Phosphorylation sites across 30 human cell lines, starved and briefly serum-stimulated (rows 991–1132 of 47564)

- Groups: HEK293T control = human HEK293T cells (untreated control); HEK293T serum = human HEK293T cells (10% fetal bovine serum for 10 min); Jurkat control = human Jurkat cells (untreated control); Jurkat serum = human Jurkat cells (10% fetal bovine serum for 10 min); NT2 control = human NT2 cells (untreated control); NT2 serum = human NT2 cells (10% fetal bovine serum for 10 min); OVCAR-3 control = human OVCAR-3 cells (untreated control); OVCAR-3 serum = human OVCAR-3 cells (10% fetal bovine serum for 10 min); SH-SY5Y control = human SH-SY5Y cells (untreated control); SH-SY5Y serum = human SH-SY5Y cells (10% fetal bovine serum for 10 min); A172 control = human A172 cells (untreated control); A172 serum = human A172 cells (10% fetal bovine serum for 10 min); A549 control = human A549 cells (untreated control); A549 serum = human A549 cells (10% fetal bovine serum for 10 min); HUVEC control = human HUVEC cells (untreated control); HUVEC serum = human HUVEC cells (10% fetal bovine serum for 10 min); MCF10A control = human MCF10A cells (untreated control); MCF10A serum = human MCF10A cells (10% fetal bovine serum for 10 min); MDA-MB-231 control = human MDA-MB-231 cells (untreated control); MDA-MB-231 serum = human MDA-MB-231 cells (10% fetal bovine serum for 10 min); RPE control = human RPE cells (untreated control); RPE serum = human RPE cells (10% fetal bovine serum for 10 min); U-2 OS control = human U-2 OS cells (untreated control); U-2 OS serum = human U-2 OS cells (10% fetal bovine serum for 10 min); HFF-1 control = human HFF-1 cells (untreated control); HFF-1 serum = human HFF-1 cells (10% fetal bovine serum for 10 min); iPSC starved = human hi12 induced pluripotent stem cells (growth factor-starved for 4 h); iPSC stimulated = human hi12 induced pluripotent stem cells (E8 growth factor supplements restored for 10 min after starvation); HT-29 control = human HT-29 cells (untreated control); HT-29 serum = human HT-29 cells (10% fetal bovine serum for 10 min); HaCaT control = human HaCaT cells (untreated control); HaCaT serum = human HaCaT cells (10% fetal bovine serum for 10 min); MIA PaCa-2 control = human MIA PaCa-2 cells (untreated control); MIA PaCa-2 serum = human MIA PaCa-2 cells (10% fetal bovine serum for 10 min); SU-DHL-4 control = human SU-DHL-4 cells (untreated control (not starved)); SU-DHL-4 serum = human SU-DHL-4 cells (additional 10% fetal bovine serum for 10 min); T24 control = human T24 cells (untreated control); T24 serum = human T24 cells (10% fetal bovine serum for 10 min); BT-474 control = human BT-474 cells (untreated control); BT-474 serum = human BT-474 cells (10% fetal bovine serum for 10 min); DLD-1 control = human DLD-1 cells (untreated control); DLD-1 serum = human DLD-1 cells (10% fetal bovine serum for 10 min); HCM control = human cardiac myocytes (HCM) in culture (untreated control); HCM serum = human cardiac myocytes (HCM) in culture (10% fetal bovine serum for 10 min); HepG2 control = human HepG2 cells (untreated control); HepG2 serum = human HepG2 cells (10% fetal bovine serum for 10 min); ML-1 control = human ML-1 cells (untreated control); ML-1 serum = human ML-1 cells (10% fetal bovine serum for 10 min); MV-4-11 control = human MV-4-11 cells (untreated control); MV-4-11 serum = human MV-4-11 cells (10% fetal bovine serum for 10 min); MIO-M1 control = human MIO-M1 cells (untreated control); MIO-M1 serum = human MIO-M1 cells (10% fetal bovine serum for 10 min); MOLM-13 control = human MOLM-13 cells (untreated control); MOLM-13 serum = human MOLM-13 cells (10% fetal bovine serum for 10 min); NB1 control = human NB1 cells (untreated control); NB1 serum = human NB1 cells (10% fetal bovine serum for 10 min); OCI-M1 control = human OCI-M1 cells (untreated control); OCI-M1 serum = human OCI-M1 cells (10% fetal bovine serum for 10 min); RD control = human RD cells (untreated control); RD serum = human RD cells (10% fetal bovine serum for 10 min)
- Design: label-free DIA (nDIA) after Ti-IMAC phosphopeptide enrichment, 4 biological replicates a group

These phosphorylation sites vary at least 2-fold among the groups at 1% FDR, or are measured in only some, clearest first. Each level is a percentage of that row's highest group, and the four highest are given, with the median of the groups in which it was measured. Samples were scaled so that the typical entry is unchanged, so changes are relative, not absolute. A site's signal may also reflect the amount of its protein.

- MTUS1 S443 (Microtubule-associated tumor suppressor 1) [Q9ULD2]: A549 control (100), A549 serum (91), DLD-1 serum (34), DLD-1 control (32), median of 28 (5)
- TNKS1BP1 S1073 (182 kDa tankyrase-1-binding protein) [Q9C0C2]: MCF10A serum (100), MCF10A control (99), HCM serum (49), HaCaT serum (47), median of 60 (7)
- NOTCH3 S1681 (Neurogenic locus notch homolog protein 3) [Q9UM47]: HCM control (100), HCM serum (95), SH-SY5Y serum (12), ML-1 control (10), median of 24 (3)
- SRGAP2 S994 (SLIT-ROBO Rho GTPase-activating protein 2) [O75044]: NB1 serum (100), NB1 control (73), SH-SY5Y control (52), MDA-MB-231 control (42), median of 50 (12)
- CANX S564 (Calnexin) [P27824]: OVCAR-3 serum (100), MIA PaCa-2 control (98), HaCaT control (90), MIA PaCa-2 serum (80), median of 56 (1)
- AHNAK T247 (Neuroblast differentiation-associated protein AHNAK) [Q09666]: MIO-M1 serum (100), MIO-M1 control (38), HCM control (36), ML-1 control (26), median of 24 (2)
- SLC12A2 T217 (Solute carrier family 12 member 2) [P55011]: HT-29 control (100), HT-29 serum (78), HaCaT serum (64), HaCaT control (53), median of 52 (16)
- BCL3 S374 (B-cell lymphoma 3 protein) [P20749]: A549 control (100), SU-DHL-4 control (72), MCF10A control (70), SU-DHL-4 serum (62), median of 56 (16)
- SASH1 S442 (SAM and SH3 domain-containing protein 1) [O94885]: HUVEC control (100), HFF-1 control (93), HUVEC serum (78), HCM control (69), median of 48 (7)
- ARHGAP45 S578 (Rho GTPase-activating protein 45) [Q92619]: MV-4-11 serum (100), MV-4-11 control (97), MOLM-13 control (76), SU-DHL-4 control (64), median of 46 (3)
- ARHGEF16 S577 (Rho guanine nucleotide exchange factor 16) [Q5VV41]: MCF10A control (100), HT-29 serum (98), HT-29 control (90), MCF10A serum (83), median of 44 (13)
- ADGRL2 S1374 (Adhesion G protein-coupled receptor L2) [O95490]: HCM control (100), SH-SY5Y control (72), HCM serum (67), SH-SY5Y serum (67), median of 40 (17)
- ARAP1 S70 (Arf-GAP with Rho-GAP domain, ANK repeat and PH domain-containing protein 1) [Q96P48]: OCI-M1 control (100), OCI-M1 serum (82), iPSC stimulated (51), DLD-1 control (48), median of 54 (13)
- PRAG1 S889 (Inactive tyrosine-protein kinase PRAG1) [Q86YV5]: HT-29 serum (100), MCF10A control (82), DLD-1 serum (71), DLD-1 control (68), median of 60 (24)
- LARP1 S847 (La-related protein 1) [Q6PKG0]: MCF10A control (100), MCF10A serum (64), MV-4-11 serum (64), MV-4-11 control (63), median of 54 (30)
- NUP153 S1463 (Nuclear pore complex protein Nup153) [P49790]: OCI-M1 control (100), OCI-M1 serum (99), iPSC starved (84), iPSC stimulated (80), median of 58 (18)
- ERF S542 (ETS domain-containing transcription factor ERF) [P50548]: HCM control (100), HT-29 control (68), MIO-M1 serum (53), HCM serum (52), median of 44 (2)
- PTPN14 S831 (Tyrosine-protein phosphatase non-receptor type 14) [Q15678]: A172 serum (100), HUVEC serum (78), A172 control (72), RPE serum (68), median of 50 (15)
- ENTR1 S18 (Endosome-associated-trafficking regulator 1) [Q96C92]: MIO-M1 serum (100), HEK293T control (99), HEK293T serum (98), A172 control (85), median of 38 (12)
- PTPN14 S512 (Tyrosine-protein phosphatase non-receptor type 14) [Q15678]: T24 serum (100), T24 control (92), A172 control (90), A172 serum (90), median of 48 (34)
- ISL1 S269 (Insulin gene enhancer protein ISL-1) [P61371]: SH-SY5Y control (100), SH-SY5Y serum (92), NB1 serum (25), NB1 control (24), median of 18 (1)
- ODF2 S820 (Outer dense fiber protein 2) [Q5BJF6]: MV-4-11 serum (100), MV-4-11 control (84), BT-474 control (73), NB1 control (67), median of 52 (31)
- DOCK6 S880 (Dedicator of cytokinesis protein 6) [Q96HP0]: HUVEC serum (100), HCM serum (66), HCM control (41), HepG2 serum (21), median of 32 (12)
- PRRC2B S613 (Protein PRRC2B) [Q5JSZ5]: HaCaT control (100), HaCaT serum (82), HT-29 serum (77), HT-29 control (75), median of 60 (1)
- RCSD1 S108 (CapZ-interacting protein) [Q6JBY9]: MV-4-11 serum (100), Jurkat control (92), Jurkat serum (88), MV-4-11 control (74), median of 20 (10)
- LRIG1 S1069 (Leucine-rich repeats and immunoglobulin-like domains protein 1) [Q96JA1]: HCM control (100), RPE control (84), HFF-1 control (65), OVCAR-3 control (63), median of 44 (24)
- MEF2A S494 (Myocyte-specific enhancer factor 2A) [Q02078]: RPE control (100), RPE serum (98), SU-DHL-4 serum (75), SU-DHL-4 control (61), median of 60 (10)
- PKP3 S314 (Plakophilin-3) [Q9Y446]: MCF10A serum (100), HaCaT serum (89), OVCAR-3 control (52), A549 serum (49), median of 32 (9)
- RTKN S232 (Rhotekin) [Q9BST9]: MCF10A serum (100), HaCaT serum (57), MCF10A control (56), MIO-M1 serum (26), median of 40 (4)
- SALL2 S243 (Sal-like protein 2) [Q9Y467]: iPSC starved (100), iPSC stimulated (99), NT2 control (46), NT2 serum (38), median of 42 (<1)
- FAM117A S207 (Protein FAM117A) [Q9C073]: OCI-M1 control (100), Jurkat control (94), OCI-M1 serum (92), Jurkat serum (56), median of 58 (10)
- CAV1 S37 (Caveolin-1) [Q03135]: HaCaT serum (100), HaCaT control (93), T24 serum (84), T24 control (44), median of 44 (<1)
- WEE1 S165 (Wee1-like protein kinase) [P30291]: SU-DHL-4 control (100), SU-DHL-4 serum (96), NT2 control (40), HT-29 control (31), median of 60 (10)
- TOM1 S359 (Target of Myb1 membrane trafficking protein) [O60784]: HCM control (100), HCM serum (96), HUVEC serum (84), HUVEC control (51), median of 40 (4)
- RALB S22 (Ras-related protein Ral-B) [P11234]: BT-474 control (100), BT-474 serum (93), iPSC stimulated (18), NT2 control (15), median of 40 (4)
- CDC42EP4 S64 (Cdc42 effector protein 4) [Q9H3Q1]: MIA PaCa-2 control (100), MIA PaCa-2 serum (83), OVCAR-3 serum (66), OVCAR-3 control (65), median of 42 (2)
- CCDC71L T185 (Coiled-coil domain-containing protein 71L) [Q8N9Z2]: SU-DHL-4 control (100), SU-DHL-4 serum (81), MIA PaCa-2 serum (77), MIA PaCa-2 control (62), median of 52 (8)
- MAP1A T504 (Microtubule-associated protein 1A) [P78559]: HFF-1 serum (100), HCM serum (65), HCM control (40), ML-1 serum (35), median of 36 (7)
- MPP2 S42 (MAGUK p55 subfamily member 2) [Q14168]: HEK293T serum (100), HEK293T control (95), NT2 control (70), NT2 serum (61), median of 40 (8)
- CBFA2T2 S409 (Protein CBFA2T2) [O43439]: SH-SY5Y control (100), SH-SY5Y serum (95), NT2 control (33), NB1 serum (32), median of 60 (10)
- PDZD2 S568 (PDZ domain-containing protein 2) [O15018]: MCF10A serum (100), MCF10A control (92), HaCaT serum (38), NB1 serum (27), median of 22 (3)
- GAREM1 S625 (GRB2-associated and regulator of MAPK protein 1) [Q9H706]: SH-SY5Y control (100), SH-SY5Y serum (91), MCF10A control (59), MCF10A serum (51), median of 32 (2)
- DOCK11 S440 (Dedicator of cytokinesis protein 11) [Q5JSL3]: MIA PaCa-2 serum (100), MIA PaCa-2 control (85), A172 serum (31), A172 control (30), median of 58 (9)
- ZFPM1 S935 (Zinc finger protein ZFPM1) [Q8IX07]: OCI-M1 serum (100), OCI-M1 control (97), NB1 serum (41), SH-SY5Y control (36), median of 34 (6)
- TRAPPC14 S491 (Trafficking protein particle complex subunit 14) [Q8WVR3]: SH-SY5Y serum (100), SH-SY5Y control (76), NB1 serum (56), NB1 control (54), median of 40 (6)
- NACA S949 (Nascent polypeptide-associated complex subunit alpha, muscle-specific form) [E9PAV3]: RD control (100), RD serum (97), NB1 serum (20), NB1 control (18), median of 38 (<1)
- LIMA1 S225 (LIM domain and actin-binding protein 1) [Q9UHB6]: A172 serum (100), U-2 OS serum (79), MIA PaCa-2 serum (76), MCF10A serum (60), median of 58 (9)
- RPS6KA3 S375 (Ribosomal protein S6 kinase alpha-3) [P51812]: HepG2 serum (100), MDA-MB-231 control (24), A172 serum (24), HepG2 control (20), median of 58 (5)
- CEP170B S421 (Centrosomal protein of 170 kDa protein B) [Q9Y4F5]: HaCaT serum (100), MCF10A serum (96), MCF10A control (95), BT-474 control (73), median of 52 (27)
- VRK2 S339 (Serine/threonine-protein kinase VRK2) [Q86Y07]: DLD-1 control (100), U-2 OS control (65), HUVEC serum (62), MIO-M1 control (62), median of 48 (11)
- HSP90AB1 T104 (Heat shock protein HSP 90-beta) [P08238]: MOLM-13 serum (100), MOLM-13 control (91), SU-DHL-4 control (57), SU-DHL-4 serum (45), median of 28 (3)
- SLC4A1AP S90 (Kanadaptin) [Q9BWU0]: NB1 serum (100), NB1 control (96), iPSC starved (11), iPSC stimulated (10), median of 38 (5)
- LIMA1 T57 (LIM domain and actin-binding protein 1) [Q9UHB6]: HT-29 serum (100), HT-29 control (89), DLD-1 serum (53), T24 serum (52), median of 40 (7)
- ARHGEF6 S684 (Rho guanine nucleotide exchange factor 6) [Q15052]: MIO-M1 serum (100), MOLM-13 serum (98), MOLM-13 control (73), HFF-1 serum (69), median of 52 (7)
- PTK2 S843 (Focal adhesion kinase 1) [Q05397]: HT-29 control (100), HT-29 serum (82), SU-DHL-4 control (59), RPE serum (43), median of 58 (10)
- ADD2 S697 (Beta-adducin) [P35612]: NB1 control (100), NB1 serum (85), A172 control (71), A172 serum (61), median of 36 (7)
- EZHIP S259 (EZH inhibitory protein) [Q86X51]: U-2 OS control (100), U-2 OS serum (93), NT2 control (<1), NT2 serum (<1), median of 10 (<1)
- MAP1B S1396 (Microtubule-associated protein 1B) [P46821]: A172 serum (100), NB1 control (93), NB1 serum (89), HUVEC serum (87), median of 54 (2)
- MAST2 S1399 (Microtubule-associated serine/threonine-protein kinase 2) [Q6P0Q8]: MCF10A control (100), MCF10A serum (91), NB1 control (78), HFF-1 control (65), median of 58 (12)
- ARHGEF16 S107 (Rho guanine nucleotide exchange factor 16) [Q5VV41]: MCF10A serum (100), OVCAR-3 control (89), MCF10A control (80), HT-29 serum (79), median of 48 (18)
- BAIAP2 S261 (BAR/IMD domain-containing adapter protein 2) [Q9UQB8]: HaCaT control (100), HT-29 serum (92), HT-29 control (87), A172 control (77), median of 56 (26)
- TUT4 S104 (Terminal uridylyltransferase 4) [Q5TAX3]: RD serum (100), OCI-M1 serum (77), RD control (57), OCI-M1 control (51), median of 50 (8)
- GOLGA4 S10 (Golgin subfamily A member 4) [Q13439]: HFF-1 serum (100), U-2 OS serum (77), HCM serum (56), SU-DHL-4 serum (45), median of 14 (16)
- ZNF185 S64 (Zinc finger protein 185) [O15231]: MCF10A serum (100), HUVEC serum (86), MCF10A control (84), MDA-MB-231 serum (82), median of 40 (21)
- PIK3R2 S263 (Phosphatidylinositol 3-kinase regulatory subunit beta) [O00459]: MIA PaCa-2 serum (100), RPE serum (98), HCM serum (76), MIA PaCa-2 control (72), median of 58 (17)
- TRIM3 S7 (Tripartite motif-containing protein 3) [O75382]: BT-474 control (100), BT-474 serum (97), HFF-1 control (74), OVCAR-3 control (66), median of 60 (28)
- NES S842 (Nestin) [P48681]: RD serum (100), RD control (87), A172 control (78), A172 serum (77), median of 28 (20)
- TGFB1I1 S194 (Transforming growth factor beta-1-induced transcript 1 protein) [O43294]: HFF-1 control (100), HFF-1 serum (75), RPE control (43), RPE serum (42), median of 44 (4)
- CRACDL S490 (CRACD-like protein) [Q6NV74]: BT-474 serum (100), BT-474 control (91), MCF10A control (55), DLD-1 control (48), median of 26 (12)
- FCHO2 S496 (F-BAR domain only protein 2) [Q0JRZ9]: OVCAR-3 control (100), OVCAR-3 serum (84), MCF10A control (59), MCF10A serum (56), median of 48 (18)
- KBTBD11 S314 (Kelch repeat and BTB domain-containing protein 11) [O94819]: SU-DHL-4 control (100), Jurkat control (93), SU-DHL-4 serum (91), MV-4-11 control (69), median of 28 (8)
- PAK6 S179 (Serine/threonine-protein kinase PAK 6) [Q9NQU5]: BT-474 control (100), HaCaT control (83), BT-474 serum (66), HaCaT serum (37), median of 22 (5)
- PKN2 S360 (Serine/threonine-protein kinase N2) [Q16513]: HEK293T serum (100), HEK293T control (93), HUVEC control (86), T24 control (78), median of 60 (35)
- UBN2 S78 (Ubinuclein-2) [Q6ZU65]: SH-SY5Y serum (100), U-2 OS control (37), SH-SY5Y control (28), U-2 OS serum (28), median of 48 (3)
- KRT18 S60 (Keratin, type I cytoskeletal 18) [P05783]: HT-29 serum (100), HT-29 control (93), A549 control (22), OVCAR-3 control (21), median of 38 (6)
- NHERF1 S290 (Na(+)/H(+) exchange regulatory cofactor NHE-RF1) [O14745]: HaCaT control (100), HaCaT serum (98), HT-29 serum (59), HT-29 control (50), median of 60 (8)
- MICALL2 S249 (MICAL-like protein 2) [Q8IY33]: HT-29 control (100), HT-29 serum (79), MIO-M1 control (70), HUVEC control (61), median of 44 (15)
- MAF1 S68 (Repressor of RNA polymerase III transcription MAF1 homolog) [Q9H063]: MV-4-11 serum (100), MV-4-11 control (88), HepG2 serum (72), HepG2 control (67), median of 58 (28)
- CTTNBP2NL S481 (CTTNBP2 N-terminal-like protein) [Q9P2B4]: HUVEC control (100), HUVEC serum (94), HFF-1 control (83), HFF-1 serum (80), median of 58 (18)
- PXN S130 (Paxillin) [P49023]: MCF10A serum (100), A172 serum (80), MDA-MB-231 control (76), RD serum (70), median of 46 (26)
- FERMT1 S361 (Fermitin family homolog 1) [Q9BQL6]: HaCaT serum (100), HaCaT control (87), MCF10A serum (41), MOLM-13 control (27), median of 36 (7)
- JUN S63 (Transcription factor Jun) [P05412]: MIA PaCa-2 serum (100), U-2 OS serum (73), HUVEC serum (70), MIA PaCa-2 control (63), median of 56 (10)
- DSG2 S680 (Desmoglein-2) [Q14126]: HaCaT control (100), MCF10A control (99), MCF10A serum (93), HaCaT serum (84), median of 48 (20)
- FLNA S2284 (Filamin-A) [P21333]: T24 serum (100), T24 control (64), HaCaT serum (48), HaCaT control (46), median of 52 (4)
- SYNPO S819 (Synaptopodin) [Q8N3V7]: U-2 OS control (100), HUVEC control (95), HUVEC serum (94), ML-1 control (75), median of 40 (10)
- VIM S420 (Vimentin) [P08670]: HFF-1 serum (100), HFF-1 control (97), RPE control (37), HUVEC serum (37), median of 46 (5)
- KIF5C S935 (Kinesin heavy chain isoform 5C) [O60282]: NB1 serum (100), NB1 control (98), SH-SY5Y control (27), SH-SY5Y serum (26), median of 30 (7)
- KMT2C S46 (Histone-lysine N-methyltransferase 2C) [Q8NEZ4]: SU-DHL-4 control (100), SU-DHL-4 serum (94), HT-29 serum (64), HT-29 control (52), median of 60 (9)
- RIPOR2 S21 (Rho family-interacting cell polarization regulator 2) [Q9Y4F9]: HFF-1 control (100), HFF-1 serum (94), SU-DHL-4 control (59), RD control (48), median of 40 (4)
- MAP1A S1069 (Microtubule-associated protein 1A) [P78559]: HFF-1 control (100), HFF-1 serum (80), HCM control (68), ML-1 control (59), median of 52 (2)
- SART3 S778 (Spliceosome associated factor 3, U4/U6 recycling protein) [Q15020]: OCI-M1 control (100), OCI-M1 serum (71), MV-4-11 serum (58), MOLM-13 serum (57), median of 38 (16)
- PALLD S893 (Palladin) [Q8WX93]: T24 serum (100), OVCAR-3 serum (72), HFF-1 serum (52), U-2 OS serum (42), median of 50 (9)
- RASAL2 T620 (Ras GTPase-activating protein nGAP) [Q9UJF2]: HFF-1 control (100), HCM control (83), ML-1 control (82), MIO-M1 control (69), median of 52 (22)
- SRGAP1 S932 (SLIT-ROBO Rho GTPase-activating protein 1) [Q7Z6B7]: HCM control (100), HFF-1 control (83), T24 control (36), HCM serum (33), median of 52 (4)
- NFATC4 S213 (Nuclear factor of activated T-cells, cytoplasmic 4) [Q14934]: HFF-1 control (100), SU-DHL-4 serum (60), HFF-1 serum (54), SU-DHL-4 control (47), median of 42 (5)
- CRK S41 (Adapter molecule crk) [P46108]: HFF-1 serum (100), MIA PaCa-2 serum (98), HUVEC control (90), HFF-1 control (86), median of 56 (45)
- LZTS3 S504 (Leucine zipper putative tumor suppressor 3) [O60299]: HepG2 control (100), HepG2 serum (99), HT-29 serum (76), HT-29 control (49), median of 38 (5)
- CHEK1 S296 (Serine/threonine-protein kinase Chk1) [O14757]: iPSC stimulated (100), SH-SY5Y serum (68), iPSC starved (63), NT2 serum (52), median of 56 (11)
- NCOR2 T1436 (Nuclear receptor corepressor 2) [Q9Y618]: BT-474 control (100), BT-474 serum (82), ML-1 control (81), HT-29 control (71), median of 60 (12)
- PLEKHO1 T254 (Pleckstrin homology domain-containing family O member 1) [Q53GL0]: NB1 control (100), SH-SY5Y control (40), RD control (40), A172 control (39), median of 20 (22)
- FCHO2 S488 (F-BAR domain only protein 2) [Q0JRZ9]: OVCAR-3 control (100), OVCAR-3 serum (75), A172 control (43), MCF10A serum (41), median of 52 (12)
- ZNF185 T447 (Zinc finger protein 185) [O15231]: MDA-MB-231 serum (100), HUVEC serum (90), HUVEC control (89), MDA-MB-231 control (87), median of 56 (16)
- MAP1B S1298 (Microtubule-associated protein 1B) [P46821]: RPE serum (100), A172 serum (93), HUVEC serum (89), NB1 control (83), median of 36 (25)
- LUZP1 S995 (Leucine zipper protein 1) [Q86V48]: HUVEC serum (100), MIO-M1 serum (83), HUVEC control (74), HFF-1 serum (72), median of 58 (12)
- ACTN1 S140 (Alpha-actinin-1) [P12814]: HFF-1 control (100), HFF-1 serum (95), HUVEC serum (89), RPE serum (88), median of 60 (7)
- TNK2 Y284 (Activated CDC42 kinase 1) [Q07912]: SU-DHL-4 serum (100), SU-DHL-4 control (92), RPE serum (79), RPE control (71), median of 30 (1)
- LSR S464 (Lipolysis-stimulated lipoprotein receptor) [Q86X29]: OVCAR-3 serum (100), iPSC stimulated (78), DLD-1 serum (68), OVCAR-3 control (59), median of 34 (11)
- PLEKHA4 S194 (Pleckstrin homology domain-containing family A member 4) [Q9H4M7]: MIA PaCa-2 control (100), HT-29 serum (99), HT-29 control (95), HCM control (82), median of 46 (6)
- TLE1 S286 (Transducin-like enhancer protein 1) [Q04724]: NT2 control (100), NT2 serum (75), iPSC starved (60), iPSC stimulated (52), median of 56 (14)
- XIAP S406 (E3 ubiquitin-protein ligase XIAP) [P98170]: SU-DHL-4 serum (100), T24 control (96), SU-DHL-4 control (63), HT-29 control (59), median of 58 (11)
- AKT3 S472 (RAC-gamma serine/threonine-protein kinase) [Q9Y243]: A172 serum (100), MIO-M1 serum (58), HEK293T serum (55), A172 control (41), median of 40 (6)
- RPS6KC1 S560 (Ribosomal protein S6 kinase delta-1) [Q96S38]: NB1 serum (100), NB1 control (54), HCM serum (43), HFF-1 serum (38), median of 56 (2)
- PAK5 S602 (Serine/threonine-protein kinase PAK 5) [Q9P286]: MCF10A control (100), MCF10A serum (96), DLD-1 control (80), HaCaT control (78), median of 44 (6)
- GPRIN1 S73 (G protein-regulated inducer of neurite outgrowth 1) [Q7Z2K8]: SH-SY5Y control (100), NB1 control (99), SH-SY5Y serum (95), T24 control (77), median of 48 (8)
- LMOD1 S520 (Leiomodin-1) [P29536]: HFF-1 control (100), RPE control (52), HCM control (40), HFF-1 serum (28), median of 24 (1)
- STARD13 S572 (StAR-related lipid transfer protein 13) [Q9Y3M8]: RPE serum (100), HFF-1 serum (90), HFF-1 control (82), MDA-MB-231 serum (75), median of 44 (17)
- CCDC124 S141 (Coiled-coil domain-containing protein 124) [Q96CT7]: SU-DHL-4 serum (100), SU-DHL-4 control (98), MIA PaCa-2 serum (28), MIA PaCa-2 control (26), median of 48 (2)
- LSR S424 (Lipolysis-stimulated lipoprotein receptor) [Q86X29]: DLD-1 control (100), DLD-1 serum (98), iPSC stimulated (61), NT2 serum (59), median of 26 (2)
- SRCIN1 S64 (SRC kinase signaling inhibitor 1) [Q9C0H9]: BT-474 control (100), BT-474 serum (81), HepG2 serum (9), HepG2 control (8), median of 36 (<1)
- ASF1A S166 (Histone chaperone ASF1A) [Q9Y294]: Jurkat control (100), Jurkat serum (98), HEK293T serum (64), U-2 OS serum (62), median of 60 (20)
- RASGRP2 S554 (RAS guanyl-releasing protein 2) [Q7LDG7]: MV-4-11 control (100), MOLM-13 control (94), MOLM-13 serum (93), MV-4-11 serum (90), median of 26 (2)
- TAF1 T1701 (Transcription initiation factor TFIID subunit 1) [P21675]: Jurkat serum (100), Jurkat control (85), MOLM-13 control (79), iPSC starved (79), median of 56 (27)
- PDE1C S469 (Dual specificity calcium/calmodulin-dependent 3',5'-cyclic nucleotide phosphodiesterase 1C) [Q14123]: MIO-M1 serum (100), MIO-M1 control (45), A172 control (44), A172 serum (36), median of 26 (<1)
- TNS3 S969 (Tensin-3) [Q68CZ2]: RPE control (100), HFF-1 control (70), RPE serum (58), HFF-1 serum (47), median of 52 (9)
- LIMCH1 S718 (LIM and calponin homology domains-containing protein 1) [Q9UPQ0]: NB1 control (100), NB1 serum (92), RPE control (80), A549 control (78), median of 50 (23)
- NIBAN2 S681 (Protein Niban 2) [Q96TA1]: A172 serum (100), A172 control (94), T24 control (89), MDA-MB-231 control (82), median of 60 (36)
- FAM83H S881 (Protein FAM83H) [Q6ZRV2]: HaCaT control (100), HaCaT serum (79), MCF10A control (58), BT-474 control (53), median of 56 (9)
- PROSER2 T146 (Proline and serine-rich protein 2) [Q86WR7]: MDA-MB-231 serum (100), HaCaT serum (68), MDA-MB-231 control (55), MCF10A control (54), median of 38 (18)
- PAG1 S61 (Phosphoprotein associated with glycosphingolipid-enriched microdomains 1) [Q9NWQ8]: Jurkat control (100), Jurkat serum (60), SU-DHL-4 control (55), SU-DHL-4 serum (44), median of 24 (3)
- WIPI2 S413 (WD repeat domain phosphoinositide-interacting protein 2) [Q9Y4P8]: HFF-1 serum (100), HCM serum (70), RPE serum (70), MIO-M1 serum (65), median of 56 (35)
- PRKD1 S401 (Serine/threonine-protein kinase D1) [Q15139]: HFF-1 serum (100), HCM serum (48), HFF-1 control (48), HCM control (33), median of 48 (9)
- MAP2 S821 (Microtubule-associated protein 2) [P11137]: NB1 serum (100), ML-1 serum (83), NB1 control (70), HCM serum (51), median of 36 (10)
- GLUL S343 (Glutamine synthetase) [P15104]: MCF10A control (100), MCF10A serum (79), HepG2 serum (8), HepG2 control (8), median of 38 (<1)
- PLEKHG3 S1040 (Pleckstrin homology domain-containing family G member 3) [A1L390]: MCF10A serum (100), U-2 OS serum (95), MCF10A control (72), U-2 OS control (54), median of 42 (9)
- NECTIN1 S422 (Nectin-1) [Q15223]: HaCaT control (100), HaCaT serum (87), MCF10A serum (71), MCF10A control (66), median of 54 (6)
- SIPA1L2 S1029 (Signal-induced proliferation-associated 1-like protein 2) [Q9P2F8]: OVCAR-3 serum (100), OVCAR-3 control (96), NT2 control (95), NT2 serum (86), median of 40 (7)
- SPEG T449 (Striated muscle preferentially expressed protein kinase) [Q15772]: HFF-1 control (100), A172 control (84), A172 serum (75), RPE control (54), median of 30 (18)
- MYO18A S987 (Unconventional myosin-XVIIIa) [Q92614]: HFF-1 control (100), MIO-M1 control (50), HFF-1 serum (45), HepG2 control (36), median of 56 (11)
- ARHGAP29 S1185 (Rho GTPase-activating protein 29) [Q52LW3]: OVCAR-3 serum (100), HUVEC serum (68), HCM serum (64), T24 serum (54), median of 34 (5)
- VIM S419 (Vimentin) [P08670]: HFF-1 control (100), HFF-1 serum (69), HUVEC control (47), HUVEC serum (33), median of 44 (6)
- LCP1 S257 (Plastin-2) [P13796]: SU-DHL-4 serum (100), SU-DHL-4 control (61), T24 serum (20), MCF10A serum (15), median of 30 (2)
- VIM T20 (Vimentin) [P08670]: MIO-M1 control (100), ML-1 serum (58), HCM control (58), HCM serum (52), median of 36 (16)